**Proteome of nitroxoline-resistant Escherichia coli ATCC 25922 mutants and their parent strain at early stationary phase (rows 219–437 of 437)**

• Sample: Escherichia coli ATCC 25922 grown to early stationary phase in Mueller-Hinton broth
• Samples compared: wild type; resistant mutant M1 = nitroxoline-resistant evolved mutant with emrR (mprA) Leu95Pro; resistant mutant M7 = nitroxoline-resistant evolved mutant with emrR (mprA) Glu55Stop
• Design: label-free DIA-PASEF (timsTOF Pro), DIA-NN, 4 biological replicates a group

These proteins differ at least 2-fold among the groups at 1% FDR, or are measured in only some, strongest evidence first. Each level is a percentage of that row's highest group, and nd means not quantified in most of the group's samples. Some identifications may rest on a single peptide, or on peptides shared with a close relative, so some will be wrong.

• Sigma factor-binding protein Crl (crl); wild type = 100, resistant mutant M1 = 40, resistant mutant M7 = 43
• Oxidoreductase UcpA (ucpA); wild type = 100, resistant mutant M1 = 47, resistant mutant M7 = 59
• Flagellar brake protein YcgR (ycgR); wild type = 37, resistant mutant M1 = nd, resistant mutant M7 = 100
• Succinate dehydrogenase iron-sulfur subunit (sdhB); wild type = 100, resistant mutant M1 = 48, resistant mutant M7 = 66
• HTH-type transcriptional regulator MalT (malT); wild type = 100, resistant mutant M1 = 29, resistant mutant M7 = 23
• Acetolactate synthase isozyme 1 large subunit (ilvB); wild type = 100, resistant mutant M1 = 37, resistant mutant M7 = 51
• RNA polymerase sigma factor FliA (fliA); wild type = 33, resistant mutant M1 = nd, resistant mutant M7 = 100
• Enterobactin biosynthesis protein YbdZ (ybdZ); wild type = 100, resistant mutant M1 = 26, resistant mutant M7 = 20
• Nitrate reductase molybdenum cofactor assembly chaperone NarJ (narJ); wild type = 22, resistant mutant M1 = 100, resistant mutant M7 = 41
• Probable zinc protease PqqL (pqqL); wild type = 100, resistant mutant M1 = 22, resistant mutant M7 = 90
• Acyl-coenzyme A dehydrogenase (fadE); wild type = 94, resistant mutant M1 = 37, resistant mutant M7 = 100
• Phosphohistidine phosphatase SixA (sixA); wild type = 100, resistant mutant M1 = 34, resistant mutant M7 = 81
• 5-keto-4-deoxy-D-glucarate aldolase (garL); wild type = 100, resistant mutant M1 = 46, resistant mutant M7 = 47
• Lipoprotein 28 (nlpA); wild type = 100, resistant mutant M1 = 64, resistant mutant M7 = 41
• 8-amino-7-oxononanoate synthase (bioF); wild type = 28, resistant mutant M1 = 100, resistant mutant M7 = 83
• Lactose permease (lacY); wild type = 100, resistant mutant M1 = 52, resistant mutant M7 = 45
• Uncharacterized protein YpfJ (ypfJ); wild type = 35, resistant mutant M1 = 36, resistant mutant M7 = 100
• Ferric enterobactin-binding periplasmic protein FepB (fepB); wild type = 100, resistant mutant M1 = 65, resistant mutant M7 = 39
• 3-isopropylmalate dehydratase small subunit (leuD); wild type = 22, resistant mutant M1 = 45, resistant mutant M7 = 100
• Sec-independent protein translocase protein TatE (tatE); wild type = 30, resistant mutant M1 = 100, resistant mutant M7 = 48
• Sulfate-binding protein (sbp); wild type = 100, resistant mutant M1 = 58, resistant mutant M7 = 33
• Lipid A 1-diphosphate synthase (lpxT); wild type = 40, resistant mutant M1 = 98, resistant mutant M7 = 100
• Arginine transport ATP-binding protein ArtP (artP); wild type = 37, resistant mutant M1 = 32, resistant mutant M7 = 100
• Inducible lysine decarboxylase (cadA); wild type = 72, resistant mutant M1 = 100, resistant mutant M7 = 47
• Uncharacterized protein YidQ (yidQ); wild type = 100, resistant mutant M1 = nd, resistant mutant M7 = 29
• Uncharacterized electron transport protein YkgF (ykgF); wild type = 100, resistant mutant M1 = 62, resistant mutant M7 = 38
• Uncharacterized protein YieE (yieE); wild type = 48, resistant mutant M1 = 100, resistant mutant M7 = 30
• Uncharacterized protein YbaV (ybaV); wild type = 100, resistant mutant M1 = 48, resistant mutant M7 = 30
• Hypoxanthine phosphoribosyltransferase (hpt); wild type = 45, resistant mutant M1 = 64, resistant mutant M7 = 100
• NADP-dependent 3-hydroxy acid dehydrogenase YdfG (ydfG); wild type = 47, resistant mutant M1 = 57, resistant mutant M7 = 100
• N-acetylmannosamine kinase (nanK); wild type = 100, resistant mutant M1 = 60, resistant mutant M7 = 36
• Osmotically-inducible putative lipoprotein OsmE (osmE); wild type = 43, resistant mutant M1 = 37, resistant mutant M7 = 100
• DNA-binding and peroxide stress resistance protein YaaA (yaaA); wild type = 56, resistant mutant M1 = 50, resistant mutant M7 = 100
• Flagellar hook protein FlgE (flgE); wild type = 39, resistant mutant M1 = nd, resistant mutant M7 = 100
• Chemotaxis protein methyltransferase (cheR); wild type = 30, resistant mutant M1 = 52, resistant mutant M7 = 100
• DNA-binding protein StpA (stpA); wild type = 100, resistant mutant M1 = 43, resistant mutant M7 = 50
• Soluble pyridine nucleotide transhydrogenase (sthA); wild type = 100, resistant mutant M1 = 45, resistant mutant M7 = 57
• S-ribosylhomocysteine lyase (luxS); wild type = 50, resistant mutant M1 = 85, resistant mutant M7 = 100
• Protein DedA (dedA); wild type = 29, resistant mutant M1 = 56, resistant mutant M7 = 100
• 1,4-alpha-glucan branching enzyme GlgB (glgB); wild type = 82, resistant mutant M1 = 100, resistant mutant M7 = 49
• DNA topoisomerase 4 subunit B (parE); wild type = 49, resistant mutant M1 = 53, resistant mutant M7 = 100
• Malate dehydrogenase (mdh); wild type = 100, resistant mutant M1 = 61, resistant mutant M7 = 48
• Cystathionine beta-lyase MetC (metC); wild type = 48, resistant mutant M1 = 44, resistant mutant M7 = 100
• Xylose isomerase (xylA); wild type = 100, resistant mutant M1 = 73, resistant mutant M7 = 39
• Respiratory nitrate reductase 1 alpha chain (narG); wild type = 42, resistant mutant M1 = 96, resistant mutant M7 = 100
• Uncharacterized HTH-type transcriptional regulator YdcI (ydcI); wild type = 100, resistant mutant M1 = 29, resistant mutant M7 = 57
• PTS system glucitol/sorbitol-specific EIIB component (srlE); wild type = 100, resistant mutant M1 = nd, resistant mutant M7 = 33
• Threonine/serine transporter TdcC (tdcC); wild type = 100, resistant mutant M1 = 58, resistant mutant M7 = 44
• N-acetylneuraminate anomerase NanQ (nanQ); wild type = 100, resistant mutant M1 = 75, resistant mutant M7 = 27
• Regulator of nucleoside diphosphate kinase (rnk); wild type = 100, resistant mutant M1 = 78, resistant mutant M7 = 40
• Arginine ABC transporter permease protein ArtQ (artQ); wild type = 44, resistant mutant M1 = 34, resistant mutant M7 = 100
• Fumarase D (fumD); wild type = 100, resistant mutant M1 = 36, resistant mutant M7 = 26
• Acetylglutamate kinase (argB); wild type = 100, resistant mutant M1 = 69, resistant mutant M7 = 37
• L-carnitine CoA-transferase (caiB); wild type = 67, resistant mutant M1 = 100, resistant mutant M7 = 36
• Citrate synthase (gltA); wild type = 100, resistant mutant M1 = 47, resistant mutant M7 = 45
• Hydrogenase-2 small chain (hybO); wild type = 56, resistant mutant M1 = 42, resistant mutant M7 = 100
• HTH-type transcriptional regulator ZntR (zntR); wild type = 45, resistant mutant M1 = 100, resistant mutant M7 = 34
• Protein ElaA (elaA); wild type = 40, resistant mutant M1 = 47, resistant mutant M7 = 100
• 1-(5-phosphoribosyl)-5-[(5-phosphoribosylamino)methylideneamino] imidazole-4-carboxamide isomerase (hisA); wild type = 44, resistant mutant M1 = 57, resistant mutant M7 = 100
• Thiosulfate sulfurtransferase PspE (pspE); wild type = 100, resistant mutant M1 = 42, resistant mutant M7 = 57
• Non-specific ribonucleoside hydrolase RihC (rihC); wild type = 100, resistant mutant M1 = 45, resistant mutant M7 = 31
• Fatty acid oxidation complex subunit alpha (fadB); wild type = 100, resistant mutant M1 = 37, resistant mutant M7 = 44
• Branched-chain amino acid permease BrnQ (brnQ); wild type = 100, resistant mutant M1 = 33, resistant mutant M7 = 80
• Multidrug efflux pump subunit AcrA (acrA); wild type = 45, resistant mutant M1 = 100, resistant mutant M7 = 66
• N-acetylmuramoyl-L-alanine amidase AmiA (amiA); wild type = 38, resistant mutant M1 = 100, resistant mutant M7 = 83
• Nucleoside-specific channel-forming protein Tsx (tsx); wild type = 82, resistant mutant M1 = 40, resistant mutant M7 = 100
• Uncharacterized protein YtfJ (ytfJ); wild type = 100, resistant mutant M1 = 43, resistant mutant M7 = 47
• Signal transduction histidine-protein kinase BaeS (baeS); wild type = 22, resistant mutant M1 = 100, resistant mutant M7 = 95
• Sensor histidine kinase EnvZ (envZ); wild type = 60, resistant mutant M1 = 100, resistant mutant M7 = 43
• Succinate-semialdehyde dehydrogenase [NADP(+)] GabD (gabD); wild type = 100, resistant mutant M1 = 39, resistant mutant M7 = 82
• 3-ketoacyl-CoA thiolase FadI (fadI); wild type = 100, resistant mutant M1 = 45, resistant mutant M7 = 60
• D-tagatose-1,6-bisphosphate aldolase subunit KbaZ (kbaZ); wild type = 67, resistant mutant M1 = 38, resistant mutant M7 = 100
• Uncharacterized protein YjgR (yjgR); wild type = 100, resistant mutant M1 = 60, resistant mutant M7 = 46
• ATP-dependent dethiobiotin synthetase BioD 1 (bioD1); wild type = 43, resistant mutant M1 = 100, resistant mutant M7 = 77
• Proline/betaine transporter (proP); wild type = 47, resistant mutant M1 = 51, resistant mutant M7 = 100
• GTP cyclohydrolase 1 type 2 homolog (ybgI); wild type = 40, resistant mutant M1 = 100, resistant mutant M7 = 98
• Propionate kinase (tdcD); wild type = 62, resistant mutant M1 = 29, resistant mutant M7 = 100
• Putative transposase InsN for insertion sequence element IS911A (insN1); wild type = 32, resistant mutant M1 = 100, resistant mutant M7 = 34
• Protein YgiW (ygiW); wild type = 31, resistant mutant M1 = 57, resistant mutant M7 = 100
• Phage shock protein B (pspB); wild type = 44, resistant mutant M1 = 78, resistant mutant M7 = 100
• Protein MalY (malY); wild type = 79, resistant mutant M1 = 100, resistant mutant M7 = 50
• High-affinity choline transport protein (betT); wild type = 32, resistant mutant M1 = 100, resistant mutant M7 = 58
• Uncharacterized protein YecR (yecR); wild type = 31, resistant mutant M1 = nd, resistant mutant M7 = 100
• D-galactose/methyl-galactoside binding periplasmic protein MglB (mglB); wild type = 100, resistant mutant M1 = 48, resistant mutant M7 = 57
• Protein YhjJ (yhjJ); wild type = 73, resistant mutant M1 = 100, resistant mutant M7 = 50
• Enterobactin synthase component B (entB); wild type = 100, resistant mutant M1 = 51, resistant mutant M7 = 40
• DNA-binding protein HU-alpha (hupA); wild type = 48, resistant mutant M1 = 54, resistant mutant M7 = 100
• Nucleoside diphosphate kinase (ndk); wild type = 100, resistant mutant M1 = 51, resistant mutant M7 = 45
• Anhydro-N-acetylmuramic acid kinase (anmK); wild type = 64, resistant mutant M1 = 100, resistant mutant M7 = 46
• HTH-type transcriptional regulator IscR (iscR); wild type = 100, resistant mutant M1 = 47, resistant mutant M7 = 47
• Enterobactin synthase component E (entE); wild type = 100, resistant mutant M1 = 58, resistant mutant M7 = 44
• Flagellar motor switch protein FliG (fliG); wild type = 42, resistant mutant M1 = nd, resistant mutant M7 = 100
• Galactarate dehydratase (L-threo-forming) (garD); wild type = 100, resistant mutant M1 = 50, resistant mutant M7 = 47
• Universal stress protein C (uspC); wild type = 100, resistant mutant M1 = 48, resistant mutant M7 = 57
• Ribosome modulation factor (rmf); wild type = 73, resistant mutant M1 = 100, resistant mutant M7 = 40
• DNA damage-inducible protein I (dinI); wild type = 56, resistant mutant M1 = 100, resistant mutant M7 = 35
• Glycerol-3-phosphate transporter (glpT); wild type = 100, resistant mutant M1 = 47, resistant mutant M7 = 74
• HTH-type transcriptional regulator CueR (cueR); wild type = nd, resistant mutant M1 = 100, resistant mutant M7 = 35
• Putative pre-16S rRNA nuclease (yqgF); wild type = 42, resistant mutant M1 = 76, resistant mutant M7 = 100
• Altronate dehydratase (uxaA); wild type = 91, resistant mutant M1 = 43, resistant mutant M7 = 100
• Replication restart protein DnaT (dnaT); wild type = 46, resistant mutant M1 = 49, resistant mutant M7 = 100
• Inner membrane transport protein YqeG (yqeG); wild type = 52, resistant mutant M1 = 42, resistant mutant M7 = 100
• Uncharacterized protein YmgD (ymgD); wild type = 100, resistant mutant M1 = 44, resistant mutant M7 = 43
• Medium/long-chain acyl-CoA thioesterase YigI (yigI); wild type = 100, resistant mutant M1 = 49, resistant mutant M7 = 38
• AsmA family protein YicH (yicH); wild type = 75, resistant mutant M1 = 100, resistant mutant M7 = 48
• Succinate dehydrogenase hydrophobic membrane anchor subunit (sdhD); wild type = 100, resistant mutant M1 = 35, resistant mutant M7 = 55
• Glucose-1-phosphate adenylyltransferase (glgC); wild type = 74, resistant mutant M1 = 100, resistant mutant M7 = 46
• Trehalose-6-phosphate hydrolase (treC); wild type = 100, resistant mutant M1 = 48, resistant mutant M7 = 57
• HTH-type transcriptional regulator TdcA (tdcA); wild type = 100, resistant mutant M1 = 83, resistant mutant M7 = 38
• Protein YrdA (yrdA); wild type = 50, resistant mutant M1 = 100, resistant mutant M7 = 59
• Flagellar hook-associated protein 1 (flgK); wild type = 29, resistant mutant M1 = 100, resistant mutant M7 = 72
• Dipeptide and tripeptide permease B (dtpB); wild type = 100, resistant mutant M1 = 46, resistant mutant M7 = 45
• Large ribosomal subunit protein bL32 (rpmF); wild type = 44, resistant mutant M1 = 100, resistant mutant M7 = 82
• Surface composition regulator (glgS); wild type = 100, resistant mutant M1 = nd, resistant mutant M7 = 39
• Inhibitor of vertebrate lysozyme (ivy); wild type = 53, resistant mutant M1 = 100, resistant mutant M7 = 46
• Quinoprotein glucose dehydrogenase (gcd); wild type = 49, resistant mutant M1 = 66, resistant mutant M7 = 100
• Formate dehydrogenase, cytochrome b556(fdo) subunit (fdoI); wild type = 100, resistant mutant M1 = 51, resistant mutant M7 = 41
• 6-carboxy-5,6,7,8-tetrahydropterin synthase (queD); wild type = 39, resistant mutant M1 = 100, resistant mutant M7 = 80
• Uncharacterized transporter YfbS (yfbS); wild type = 51, resistant mutant M1 = 100, resistant mutant M7 = 48
• Ribosomal RNA small subunit methyltransferase H (rsmH); wild type = 78, resistant mutant M1 = 100, resistant mutant M7 = 49
• NADH-quinone oxidoreductase subunit N (nuoN); wild type = 100, resistant mutant M1 = 38, resistant mutant M7 = 48
• Response regulator UvrY (uvrY); wild type = 47, resistant mutant M1 = 100, resistant mutant M7 = 51
• 3'(2'),5'-bisphosphate nucleotidase CysQ (cysQ); wild type = 100, resistant mutant M1 = 90, resistant mutant M7 = 46
• Uncharacterized protein YrbL (yrbL); wild type = 28, resistant mutant M1 = 100, resistant mutant M7 = nd
• Probable acetyl-CoA acetyltransferase (yqeF); wild type = 100, resistant mutant M1 = 44, resistant mutant M7 = 45
• D-allose-binding periplasmic protein (alsB); wild type = 100, resistant mutant M1 = 42, resistant mutant M7 = 85
• Flavohemoprotein (hmp); wild type = 100, resistant mutant M1 = 75, resistant mutant M7 = 48
• Pyruvate dehydrogenase [ubiquinone] (poxB); wild type = 38, resistant mutant M1 = 100, resistant mutant M7 = 69
• Fatty acid oxidation complex subunit alpha (fadJ); wild type = 100, resistant mutant M1 = 49, resistant mutant M7 = 61
• Probable galactarate/D-glucarate transporter GarP (garP); wild type = 100, resistant mutant M1 = 42, resistant mutant M7 = 33
• Ribosomal RNA large subunit methyltransferase H (rlmH); wild type = 43, resistant mutant M1 = 100, resistant mutant M7 = 51
• Peptidyl-prolyl cis-trans isomerase A (ppiA); wild type = 55, resistant mutant M1 = 100, resistant mutant M7 = 49
• L-cystine transport system permease protein TcyL (tcyL); wild type = 61, resistant mutant M1 = 100, resistant mutant M7 = 43
• Uncharacterized metal-dependent hydrolase YjjV (yjjV); wild type = 40, resistant mutant M1 = 100, resistant mutant M7 = 61
• Anaerobic glycerol-3-phosphate dehydrogenase subunit C (glpC); wild type = 48, resistant mutant M1 = 100, resistant mutant M7 = 95
• Putative carboxymethylenebutenolidase (ysgA); wild type = 100, resistant mutant M1 = 36, resistant mutant M7 = 50
• Signal peptidase I (lepB); wild type = 58, resistant mutant M1 = 49, resistant mutant M7 = 100
• 3-ketoacyl-CoA thiolase FadA (fadA); wild type = 100, resistant mutant M1 = 40, resistant mutant M7 = 61
• RNA 2'-phosphotransferase (kptA); wild type = nd, resistant mutant M1 = 100, resistant mutant M7 = 43
• Inner membrane transport protein YajR (yajR); wild type = 46, resistant mutant M1 = 100, resistant mutant M7 = 53
• Ribonuclease HII (rnhB); wild type = 69, resistant mutant M1 = 100, resistant mutant M7 = 36
• Cell division protein ZapB (zapB); wild type = 72, resistant mutant M1 = 100, resistant mutant M7 = 46
• PTS system N-acetylglucosamine-specific EIICBA component (nagE); wild type = 100, resistant mutant M1 = 47, resistant mutant M7 = 92
• Small heat shock protein IbpB (ibpB); wild type = 100, resistant mutant M1 = 73, resistant mutant M7 = 44
• Uncharacterized protein YfeC (yfeC); wild type = 74, resistant mutant M1 = 100, resistant mutant M7 = 47
• Adenylyl-sulfate kinase (cysC); wild type = 88, resistant mutant M1 = 100, resistant mutant M7 = 46
• Transcriptional regulator MraZ (mraZ); wild type = 66, resistant mutant M1 = 100, resistant mutant M7 = 46
• Pseudouridine-5'-phosphate glycosidase (psuG); wild type = 100, resistant mutant M1 = 49, resistant mutant M7 = 93
• Periplasmic alpha-amylase (malS); wild type = 100, resistant mutant M1 = nd, resistant mutant M7 = 33
• Protein SlyX (slyX); wild type = 46, resistant mutant M1 = 59, resistant mutant M7 = 100
• L-threonine dehydratase biosynthetic IlvA (ilvA); wild type = 54, resistant mutant M1 = 50, resistant mutant M7 = 100
• Respiratory nitrate reductase 1 beta chain (narH); wild type = 47, resistant mutant M1 = 89, resistant mutant M7 = 100
• Putative outer membrane porin protein NmpC (nmpC); wild type = 100, resistant mutant M1 = 32, resistant mutant M7 = 38
• Thiol:disulfide interchange protein DsbG (dsbG); wild type = 71, resistant mutant M1 = 39, resistant mutant M7 = 100
• Isochorismate synthase EntC (entC); wild type = 100, resistant mutant M1 = 57, resistant mutant M7 = 47
• Uncharacterized protein YecF (yecF); wild type = 70, resistant mutant M1 = 100, resistant mutant M7 = 44
• Protein InaA (inaA); wild type = nd, resistant mutant M1 = 100, resistant mutant M7 = 32
• Oligopeptide transport system permease protein OppB (oppB); wild type = 100, resistant mutant M1 = 51, resistant mutant M7 = 48
• Cyclic di-GMP binding protein BcsE (bcsE); wild type = 100, resistant mutant M1 = 52, resistant mutant M7 = 47
• Putative inactive ferrous iron permease EfeU (efeU); wild type = 100, resistant mutant M1 = 54, resistant mutant M7 = 41
• Anaerobic dimethyl sulfoxide reductase chain B (dmsB); wild type = 48, resistant mutant M1 = 100, resistant mutant M7 = 72
• 2,3-diketo-L-gulonate reductase (dlgD); wild type = 100, resistant mutant M1 = 56, resistant mutant M7 = 45
• Protein YdcF (ydcF); wild type = 45, resistant mutant M1 = 100, resistant mutant M7 = 51
• PTS system mannose-specific EIIC component (manY); wild type = 100, resistant mutant M1 = 59, resistant mutant M7 = 49
• Uncharacterized protein YdcH (ydcH); wild type = 100, resistant mutant M1 = 85, resistant mutant M7 = 49
• Uncharacterized protein YaiW (yaiW); wild type = 57, resistant mutant M1 = 100, resistant mutant M7 = 49
• Uncharacterized oxidoreductase YeiQ (yeiQ); wild type = 100, resistant mutant M1 = 43, resistant mutant M7 = 94
• Cyclic di-GMP phosphodiesterase PdeF (pdeF); wild type = 46, resistant mutant M1 = 100, resistant mutant M7 = 67
• Uncharacterized protein YgeY (ygeY); wild type = 100, resistant mutant M1 = 80, resistant mutant M7 = 45
• Probable outer membrane usher protein EcpC (ecpC); wild type = 100, resistant mutant M1 = 59, resistant mutant M7 = 41
• Putrescine-binding periplasmic protein PotF (potF); wild type = 100, resistant mutant M1 = 71, resistant mutant M7 = 48
• Modulator of FtsH protease YccA (yccA); wild type = 100, resistant mutant M1 = 56, resistant mutant M7 = 40
• Outer membrane protein Slp (slp); wild type = 40, resistant mutant M1 = 100, resistant mutant M7 = 59
• PTS system N,N'-diacetylchitobiose-specific EIIA component (chbA); wild type = 100, resistant mutant M1 = 40, resistant mutant M7 = 53
• Fe(3+) dicitrate transport protein FecA (fecA); wild type = 100, resistant mutant M1 = 51, resistant mutant M7 = 48
• UTP pyrophosphatase (ygjP); wild type = 50, resistant mutant M1 = 100, resistant mutant M7 = 57
• Acetolactate synthase isozyme 1 small subunit (ilvN); wild type = 100, resistant mutant M1 = 37, resistant mutant M7 = 90
• Hydrogenase-2 operon protein HybE (hybE); wild type = 64, resistant mutant M1 = 45, resistant mutant M7 = 100
• Cysteine desulfurase (sufS); wild type = 100, resistant mutant M1 = 91, resistant mutant M7 = 49
• Sensor histidine kinase CusS (cusS); wild type = 43, resistant mutant M1 = 58, resistant mutant M7 = 100
• Phage shock protein C (pspC); wild type = 42, resistant mutant M1 = 85, resistant mutant M7 = 100
• HTH-type transcriptional regulator YgaV (ygaV); wild type = 57, resistant mutant M1 = 50, resistant mutant M7 = 100
• 2-C-methyl-D-erythritol 2,4-cyclodiphosphate synthase (ispF); wild type = 64, resistant mutant M1 = 45, resistant mutant M7 = 100
• ATP-dependent DNA helicase RecQ (recQ); wild type = 42, resistant mutant M1 = 91, resistant mutant M7 = 100
• Uncharacterized protein YkgE (ykgE); wild type = 100, resistant mutant M1 = 68, resistant mutant M7 = 39
• Leu/Ile/Val-binding protein (livJ); wild type = 100, resistant mutant M1 = 66, resistant mutant M7 = 45
• Cysteine synthase B (cysM); wild type = 100, resistant mutant M1 = 48, resistant mutant M7 = 81
• Inner membrane protein YhaH (yhaH); wild type = 46, resistant mutant M1 = 88, resistant mutant M7 = 100
• Aldehyde dehydrogenase B (aldB); wild type = 100, resistant mutant M1 = 45, resistant mutant M7 = 46
• Outer membrane lipoprotein YnbE (ynbE); wild type = 100, resistant mutant M1 = 41, resistant mutant M7 = nd
• Glycine betaine/proline betaine transport system ATP-binding protein ProV (proV); wild type = 41, resistant mutant M1 = 97, resistant mutant M7 = 100
• Glycogen debranching enzyme (glgX); wild type = 66, resistant mutant M1 = 100, resistant mutant M7 = 45
• L-Ala-D/L-Glu epimerase (ycjG); wild type = 49, resistant mutant M1 = 56, resistant mutant M7 = 100
• Flagellar basal body rod protein FlgB (flgB); wild type = 44, resistant mutant M1 = nd, resistant mutant M7 = 100
• Lipid A biosynthesis lauroyltransferase (lpxL); wild type = 46, resistant mutant M1 = 81, resistant mutant M7 = 100
• Magnesium-transporting ATPase, P-type 1 (mgtA); wild type = 44, resistant mutant M1 = 96, resistant mutant M7 = 100
• Glycine betaine/proline betaine-binding periplasmic protein (proX); wild type = 91, resistant mutant M1 = 43, resistant mutant M7 = 100
• Iron-sulfur cluster assembly protein SufB (sufB); wild type = 100, resistant mutant M1 = 81, resistant mutant M7 = 42
• L-threonine dehydratase catabolic TdcB (tdcB); wild type = 100, resistant mutant M1 = 45, resistant mutant M7 = 58
• Melibiose operon regulatory protein (melR); wild type = 100, resistant mutant M1 = 63, resistant mutant M7 = 47
• Cytochrome c-type protein NapC (napC); wild type = 60, resistant mutant M1 = 43, resistant mutant M7 = 100
• 2,3-dihydro-2,3-dihydroxybenzoate dehydrogenase (entA); wild type = 100, resistant mutant M1 = 53, resistant mutant M7 = 46
• 2Fe-2S ferredoxin (fdx); wild type = 62, resistant mutant M1 = 48, resistant mutant M7 = 100
• (S)-ureidoglycine aminohydrolase (allE); wild type = 100, resistant mutant M1 = 63, resistant mutant M7 = 49
• Putative lipoprotein YfiB (yfiB); wild type = 44, resistant mutant M1 = 54, resistant mutant M7 = 100
• 3-oxo-tetronate kinase (otnK); wild type = 100, resistant mutant M1 = 53, resistant mutant M7 = 43
• Probable transporter YedE (yedE); wild type = 100, resistant mutant M1 = 47, resistant mutant M7 = 96
• L-fuculose phosphate aldolase (fucA); wild type = 100, resistant mutant M1 = 49, resistant mutant M7 = 46
• Putative basic amino acid antiporter YfcC (yfcC); wild type = 100, resistant mutant M1 = 46, resistant mutant M7 = 83
• Iron(III) enterobactin esterase (fes); wild type = 100, resistant mutant M1 = 44, resistant mutant M7 = 49
• L-arabinose transport system permease protein AraH (araH); wild type = 100, resistant mutant M1 = 49, resistant mutant M7 = 63
• Cytochrome c-type biogenesis protein CcmE (ccmE); wild type = 45, resistant mutant M1 = 56, resistant mutant M7 = 100
• Putative acetolactate synthase isozyme 2 large subunit (ilvG); wild type = 63, resistant mutant M1 = 49, resistant mutant M7 = 100
• ABC transporter arginine-binding protein 1 (artJ); wild type = 100, resistant mutant M1 = 48, resistant mutant M7 = 47
• Pirin-like protein YhaK (yhaK); wild type = 48, resistant mutant M1 = 99, resistant mutant M7 = 100
• Intermembrane transport protein PqiA (pqiA); wild type = 75, resistant mutant M1 = 49, resistant mutant M7 = 100
• Crotonobetaine/carnitine--CoA ligase (caiC); wild type = 100, resistant mutant M1 = 79, resistant mutant M7 = 49
• Putative oxidoreductase AegA (aegA); wild type = nd, resistant mutant M1 = 100, resistant mutant M7 = 62
• Aerotaxis receptor (aer); wild type = 100, resistant mutant M1 = nd, resistant mutant M7 = 82